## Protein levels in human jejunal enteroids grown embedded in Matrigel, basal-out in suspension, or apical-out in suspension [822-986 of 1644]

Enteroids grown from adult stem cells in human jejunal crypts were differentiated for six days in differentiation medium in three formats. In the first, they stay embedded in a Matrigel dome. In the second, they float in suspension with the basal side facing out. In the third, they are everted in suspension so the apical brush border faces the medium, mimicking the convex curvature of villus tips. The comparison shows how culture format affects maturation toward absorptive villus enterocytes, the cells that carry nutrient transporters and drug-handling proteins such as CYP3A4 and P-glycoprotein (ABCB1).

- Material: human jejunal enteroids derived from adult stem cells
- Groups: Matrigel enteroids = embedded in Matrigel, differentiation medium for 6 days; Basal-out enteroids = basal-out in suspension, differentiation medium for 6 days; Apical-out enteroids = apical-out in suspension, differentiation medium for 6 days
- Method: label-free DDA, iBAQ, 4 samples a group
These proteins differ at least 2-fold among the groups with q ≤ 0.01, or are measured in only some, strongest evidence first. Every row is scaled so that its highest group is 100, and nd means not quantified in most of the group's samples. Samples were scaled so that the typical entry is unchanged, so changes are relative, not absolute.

- ABCD4	Matrigel enteroids = 16, Basal-out enteroids = 32, Apical-out enteroids = 100
- MKRN2	Matrigel enteroids = 23, Basal-out enteroids = 20, Apical-out enteroids = 100
- OAS1	Matrigel enteroids = 14, Basal-out enteroids = 100, Apical-out enteroids = 68
- SLC17A5	Matrigel enteroids = 38, Basal-out enteroids = 83, Apical-out enteroids = 100
- DCAF13	Matrigel enteroids = 100, Basal-out enteroids = 60, Apical-out enteroids = 25
- FUT3	Matrigel enteroids = 44, Basal-out enteroids = 100, Apical-out enteroids = 51
- NTMT1	Matrigel enteroids = 100, Basal-out enteroids = 76, Apical-out enteroids = 33
- TAP1	Matrigel enteroids = 41, Basal-out enteroids = 79, Apical-out enteroids = 100
- ALDH3A1	Matrigel enteroids = 100, Basal-out enteroids = 38, Apical-out enteroids = 43
- SDHB	Matrigel enteroids = 79, Basal-out enteroids = 100, Apical-out enteroids = 32
- TP53I3	Matrigel enteroids = 19, Basal-out enteroids = 55, Apical-out enteroids = 100
- IDI1	Matrigel enteroids = 98, Basal-out enteroids = 100, Apical-out enteroids = 38
- SLC25A24	Matrigel enteroids = 43, Basal-out enteroids = 74, Apical-out enteroids = 100
- EPS8L3	Matrigel enteroids = 37, Basal-out enteroids = 100, Apical-out enteroids = 68
- CDS1	Matrigel enteroids = 34, Basal-out enteroids = 78, Apical-out enteroids = 100
- Tusc3	Matrigel enteroids = 100, Basal-out enteroids = 67, Apical-out enteroids = 24
- IL18	Matrigel enteroids = 32, Basal-out enteroids = 30, Apical-out enteroids = 100
- KDM1A	Matrigel enteroids = 100, Basal-out enteroids = 82, Apical-out enteroids = 33
- CRELD2	Matrigel enteroids = 87, Basal-out enteroids = 100, Apical-out enteroids = 39
- CSTF3	Matrigel enteroids = 100, Basal-out enteroids = 55, Apical-out enteroids = 31
- GGCX	Matrigel enteroids = 100, Basal-out enteroids = 41, Apical-out enteroids = 31
- ACO2	Matrigel enteroids = 40, Basal-out enteroids = 67, Apical-out enteroids = 100
- CNST	Matrigel enteroids = 31, Basal-out enteroids = 87, Apical-out enteroids = 100
- PRKAR1A	Matrigel enteroids = 38, Basal-out enteroids = 33, Apical-out enteroids = 100
- ELP4	Matrigel enteroids = 100, Basal-out enteroids = 58, Apical-out enteroids = 25
- ZC3HAV1L	Matrigel enteroids = 100, Basal-out enteroids = 50, Apical-out enteroids = 23
- CDC42EP5	Matrigel enteroids = 78, Basal-out enteroids = 100, Apical-out enteroids = 31
- SNX12	Matrigel enteroids = 41, Basal-out enteroids = 71, Apical-out enteroids = 100
- PLLP	Matrigel enteroids = 45, Basal-out enteroids = 45, Apical-out enteroids = 100
- RRP1B	Matrigel enteroids = 100, Basal-out enteroids = 49, Apical-out enteroids = 28
- Rpl23	Matrigel enteroids = 100, Basal-out enteroids = 77, Apical-out enteroids = 43
- GLB1	Matrigel enteroids = 46, Basal-out enteroids = 74, Apical-out enteroids = 100
- Rpl27	Matrigel enteroids = 100, Basal-out enteroids = 80, Apical-out enteroids = 48
- ACOT2	Matrigel enteroids = 30, Basal-out enteroids = 84, Apical-out enteroids = 100
- Snrpd3	Matrigel enteroids = 100, Basal-out enteroids = 86, Apical-out enteroids = 46
- NDUFA6	Matrigel enteroids = 34, Basal-out enteroids = 69, Apical-out enteroids = 100
- PEBP1	Matrigel enteroids = 30, Basal-out enteroids = 56, Apical-out enteroids = 100
- IRF2BP1	Matrigel enteroids = 100, Basal-out enteroids = 62, Apical-out enteroids = 33
- SMAD1	Matrigel enteroids = 24, Basal-out enteroids = 100, Apical-out enteroids = 79
- NAMPT	Matrigel enteroids = 42, Basal-out enteroids = 40, Apical-out enteroids = 100
- SRR	Matrigel enteroids = 100, Basal-out enteroids = 39, Apical-out enteroids = 82
- CACYBP	Matrigel enteroids = 100, Basal-out enteroids = 81, Apical-out enteroids = 46
- CD2AP	Matrigel enteroids = 39, Basal-out enteroids = 61, Apical-out enteroids = 100
- CORO1B	Matrigel enteroids = 41, Basal-out enteroids = 79, Apical-out enteroids = 100
- METTL3	Matrigel enteroids = 100, Basal-out enteroids = 56, Apical-out enteroids = 30
- RPL14	Matrigel enteroids = 100, Basal-out enteroids = 88, Apical-out enteroids = 42
- IMPA1	Matrigel enteroids = 41, Basal-out enteroids = 100, Apical-out enteroids = 99
- COBL	Matrigel enteroids = 23, Basal-out enteroids = 24, Apical-out enteroids = 100
- LRP10	Matrigel enteroids = 30, Basal-out enteroids = 100, Apical-out enteroids = 45
- PRORP	Matrigel enteroids = 70, Basal-out enteroids = 100, Apical-out enteroids = 28
- ACTR5	Matrigel enteroids = 100, Basal-out enteroids = 46, Apical-out enteroids = 21
- GNG12	Matrigel enteroids = 45, Basal-out enteroids = 72, Apical-out enteroids = 100
- SP100	Matrigel enteroids = 33, Basal-out enteroids = 97, Apical-out enteroids = 100
- RPL13	Matrigel enteroids = 100, Basal-out enteroids = 76, Apical-out enteroids = 45
- PHIP	Matrigel enteroids = 100, Basal-out enteroids = 60, Apical-out enteroids = 21
- COIL	Matrigel enteroids = 100, Basal-out enteroids = 94, Apical-out enteroids = 41
- EBNA1BP2	Matrigel enteroids = 100, Basal-out enteroids = 58, Apical-out enteroids = 22
- GSTO1	Matrigel enteroids = 42, Basal-out enteroids = 59, Apical-out enteroids = 100
- MAVS	Matrigel enteroids = 40, Basal-out enteroids = 56, Apical-out enteroids = 100
- CGGBP1	Matrigel enteroids = 100, Basal-out enteroids = 45, Apical-out enteroids = 30
- GSR	Matrigel enteroids = 45, Basal-out enteroids = 57, Apical-out enteroids = 100
- PHGDH	Matrigel enteroids = 100, Basal-out enteroids = 46, Apical-out enteroids = 75
- DCTPP1	Matrigel enteroids = 100, Basal-out enteroids = 81, Apical-out enteroids = 43
- MAN2B1	Matrigel enteroids = 36, Basal-out enteroids = 63, Apical-out enteroids = 100
- OGFOD3	Matrigel enteroids = 100, Basal-out enteroids = 28, Apical-out enteroids = 53
- MYL12A	Matrigel enteroids = 44, Basal-out enteroids = 57, Apical-out enteroids = 100
- RPAP1	Matrigel enteroids = 100, Basal-out enteroids = 66, Apical-out enteroids = 32
- FXN	Matrigel enteroids = 31, Basal-out enteroids = 47, Apical-out enteroids = 100
- MFSD5	Matrigel enteroids = 41, Basal-out enteroids = 63, Apical-out enteroids = 100
- BDH2	Matrigel enteroids = 39, Basal-out enteroids = 56, Apical-out enteroids = 100
- BRD4	Matrigel enteroids = 100, Basal-out enteroids = 34, Apical-out enteroids = 24
- RBM19	Matrigel enteroids = 100, Basal-out enteroids = 94, Apical-out enteroids = 33
- OGDH	Matrigel enteroids = 44, Basal-out enteroids = 66, Apical-out enteroids = 100
- ATP6V1G1	Matrigel enteroids = 40, Basal-out enteroids = 57, Apical-out enteroids = 100
- SELENOS	Matrigel enteroids = 23, Basal-out enteroids = 69, Apical-out enteroids = 100
- WRNIP1	Matrigel enteroids = 100, Basal-out enteroids = 45, Apical-out enteroids = 36
- PSMG1	Matrigel enteroids = 100, Basal-out enteroids = 73, Apical-out enteroids = 29
- DEGS2	Matrigel enteroids = 100, Basal-out enteroids = 55, Apical-out enteroids = 22
- OCLN	Matrigel enteroids = 37, Basal-out enteroids = 51, Apical-out enteroids = 100
- AKT1	Matrigel enteroids = 100, Basal-out enteroids = 39, Apical-out enteroids = 44
- TMEM164	Matrigel enteroids = 27, Basal-out enteroids = 100, Apical-out enteroids = 68
- GGT1	Matrigel enteroids = 17, Basal-out enteroids = 72, Apical-out enteroids = 100
- SLC25A46	Matrigel enteroids = 36, Basal-out enteroids = 72, Apical-out enteroids = 100
- FBLIM1	Matrigel enteroids = 39, Basal-out enteroids = 45, Apical-out enteroids = 100
- CPD	Matrigel enteroids = 75, Basal-out enteroids = 100, Apical-out enteroids = 34
- WDR75	Matrigel enteroids = 100, Basal-out enteroids = 78, Apical-out enteroids = 30
- CRIP1	Matrigel enteroids = 43, Basal-out enteroids = 22, Apical-out enteroids = 100
- ACSS1	Matrigel enteroids = 41, Basal-out enteroids = 43, Apical-out enteroids = 100
- COL14A1	Matrigel enteroids = 36, Basal-out enteroids = 44, Apical-out enteroids = 100
- ACOT7	Matrigel enteroids = 100, Basal-out enteroids = 78, Apical-out enteroids = 42
- DEK	Matrigel enteroids = 100, Basal-out enteroids = 88, Apical-out enteroids = 43
- ACOX1	Matrigel enteroids = 40, Basal-out enteroids = 47, Apical-out enteroids = 100
- MAGED2	Matrigel enteroids = 100, Basal-out enteroids = 44, Apical-out enteroids = 33
- HMGCR	Matrigel enteroids = 46, Basal-out enteroids = 100, Apical-out enteroids = 21
- PAFAH1B2	Matrigel enteroids = 100, Basal-out enteroids = 61, Apical-out enteroids = 33
- EXOSC7	Matrigel enteroids = 100, Basal-out enteroids = 61, Apical-out enteroids = 36
- ANXA11	Matrigel enteroids = 46, Basal-out enteroids = 53, Apical-out enteroids = 100
- POLR1B	Matrigel enteroids = 100, Basal-out enteroids = 68, Apical-out enteroids = 19
- MGAT4B	Matrigel enteroids = 34, Basal-out enteroids = 91, Apical-out enteroids = 100
- CMBL	Matrigel enteroids = 32, Basal-out enteroids = 41, Apical-out enteroids = 100
- UAP1L1	Matrigel enteroids = 97, Basal-out enteroids = 35, Apical-out enteroids = 100
- ANKRD22	Matrigel enteroids = 100, Basal-out enteroids = 93, Apical-out enteroids = 36
- SLC44A4	Matrigel enteroids = 26, Basal-out enteroids = 100, Apical-out enteroids = 55
- SHROOM2	Matrigel enteroids = 100, Basal-out enteroids = 20, Apical-out enteroids = 67
- GLG1	Matrigel enteroids = 100, Basal-out enteroids = 70, Apical-out enteroids = 36
- GOLM1	Matrigel enteroids = 39, Basal-out enteroids = 100, Apical-out enteroids = 33
- MICALL2	Matrigel enteroids = 32, Basal-out enteroids = 100, Apical-out enteroids = 66
- ELP6	Matrigel enteroids = 100, Basal-out enteroids = 66, Apical-out enteroids = 25
- HMGB3	Matrigel enteroids = 100, Basal-out enteroids = 92, Apical-out enteroids = 30
- EZR	Matrigel enteroids = 39, Basal-out enteroids = 58, Apical-out enteroids = 100
- UTP4	Matrigel enteroids = 87, Basal-out enteroids = 100, Apical-out enteroids = 36
- S100A14	Matrigel enteroids = 77, Basal-out enteroids = 100, Apical-out enteroids = 34
- ACP2	Matrigel enteroids = 35, Basal-out enteroids = 75, Apical-out enteroids = 100
- TOR1AIP2	Matrigel enteroids = 28, Basal-out enteroids = 33, Apical-out enteroids = 100
- SLC44A2	Matrigel enteroids = 38, Basal-out enteroids = 63, Apical-out enteroids = 100
- SPAG1	Matrigel enteroids = 50, Basal-out enteroids = 26, Apical-out enteroids = 100
- PPFIBP2	Matrigel enteroids = 100, Basal-out enteroids = 32, Apical-out enteroids = 71
- TARS2	Matrigel enteroids = 100, Basal-out enteroids = 76, Apical-out enteroids = 47
- VDAC2	Matrigel enteroids = 44, Basal-out enteroids = 74, Apical-out enteroids = 100
- MAPK3	Matrigel enteroids = 39, Basal-out enteroids = 69, Apical-out enteroids = 100
- RNF213	Matrigel enteroids = 38, Basal-out enteroids = 64, Apical-out enteroids = 100
- TRABD	Matrigel enteroids = 74, Basal-out enteroids = 100, Apical-out enteroids = 31
- NUP43	Matrigel enteroids = 100, Basal-out enteroids = 85, Apical-out enteroids = 33
- POLR1G	Matrigel enteroids = 100, Basal-out enteroids = 42, Apical-out enteroids = 23
- RANGRF	Matrigel enteroids = 100, Basal-out enteroids = 56, Apical-out enteroids = 35
- HIGD1A	Matrigel enteroids = 19, Basal-out enteroids = 75, Apical-out enteroids = 100
- SNX15	Matrigel enteroids = 29, Basal-out enteroids = 40, Apical-out enteroids = 100
- DNM1	Matrigel enteroids = 21, Basal-out enteroids = 58, Apical-out enteroids = 100
- CPTP	Matrigel enteroids = 28, Basal-out enteroids = 71, Apical-out enteroids = 100
- LARP4B	Matrigel enteroids = 88, Basal-out enteroids = 100, Apical-out enteroids = 43
- MRPS23	Matrigel enteroids = 100, Basal-out enteroids = 97, Apical-out enteroids = 40
- SH2D3A	Matrigel enteroids = 24, Basal-out enteroids = 54, Apical-out enteroids = 100
- PM20D2	Matrigel enteroids = 100, Basal-out enteroids = 62, Apical-out enteroids = 38
- DNAAF5	Matrigel enteroids = 100, Basal-out enteroids = 45, Apical-out enteroids = 37
- RPL6	Matrigel enteroids = 100, Basal-out enteroids = 85, Apical-out enteroids = 41
- Ints14	Matrigel enteroids = 100, Basal-out enteroids = 67, Apical-out enteroids = 18
- Cbx1	Matrigel enteroids = 29, Basal-out enteroids = 18, Apical-out enteroids = 100
- LPCAT4	Matrigel enteroids = 90, Basal-out enteroids = 100, Apical-out enteroids = 34
- GBA1	Matrigel enteroids = 43, Basal-out enteroids = 50, Apical-out enteroids = 100
- CDKN1A	Matrigel enteroids = 31, Basal-out enteroids = 98, Apical-out enteroids = 100
- CRLF3	Matrigel enteroids = 100, Basal-out enteroids = 60, Apical-out enteroids = 30
- SNRPG/SNRPGP15	Matrigel enteroids = 100, Basal-out enteroids = 79, Apical-out enteroids = 34
- SMYD3	Matrigel enteroids = 100, Basal-out enteroids = 34, Apical-out enteroids = 21
- Rap1a	Matrigel enteroids = 22, Basal-out enteroids = 26, Apical-out enteroids = 100
- SH3KBP1	Matrigel enteroids = 100, Basal-out enteroids = 36, Apical-out enteroids = 94
- GATAD2B	Matrigel enteroids = 100, Basal-out enteroids = 76, Apical-out enteroids = 25
- CHD1L	Matrigel enteroids = 100, Basal-out enteroids = 75, Apical-out enteroids = 32
- SQOR	Matrigel enteroids = 45, Basal-out enteroids = 61, Apical-out enteroids = 100
- MICU1	Matrigel enteroids = 37, Basal-out enteroids = 100, Apical-out enteroids = 97
- QPCTL	Matrigel enteroids = 100, Basal-out enteroids = 64, Apical-out enteroids = 41
- SORL1	Matrigel enteroids = 100, Basal-out enteroids = 49, Apical-out enteroids = 28
- AMDHD2	Matrigel enteroids = 45, Basal-out enteroids = 44, Apical-out enteroids = 100
- TXNDC5	Matrigel enteroids = 100, Basal-out enteroids = 65, Apical-out enteroids = 46
- FOSL2	Matrigel enteroids = 81, Basal-out enteroids = 100, Apical-out enteroids = 31
- PPP1R37	Matrigel enteroids = 23, Basal-out enteroids = 32, Apical-out enteroids = 100
- PDLIM1	Matrigel enteroids = 41, Basal-out enteroids = 47, Apical-out enteroids = 100
- MRPL35	Matrigel enteroids = 84, Basal-out enteroids = 100, Apical-out enteroids = 23
- CHPT1	Matrigel enteroids = 39, Basal-out enteroids = 62, Apical-out enteroids = 100
- PFKM	Matrigel enteroids = 100, Basal-out enteroids = 51, Apical-out enteroids = 39
- RPAP3	Matrigel enteroids = 100, Basal-out enteroids = 64, Apical-out enteroids = 30
- AATF	Matrigel enteroids = 100, Basal-out enteroids = 83, Apical-out enteroids = 42
- HDAC6	Matrigel enteroids = 18, Basal-out enteroids = 27, Apical-out enteroids = 100
- MMUT	Matrigel enteroids = 46, Basal-out enteroids = 84, Apical-out enteroids = 100
- MED14	Matrigel enteroids = 100, Basal-out enteroids = 41, Apical-out enteroids = 22
- EPS8	Matrigel enteroids = 45, Basal-out enteroids = 99, Apical-out enteroids = 100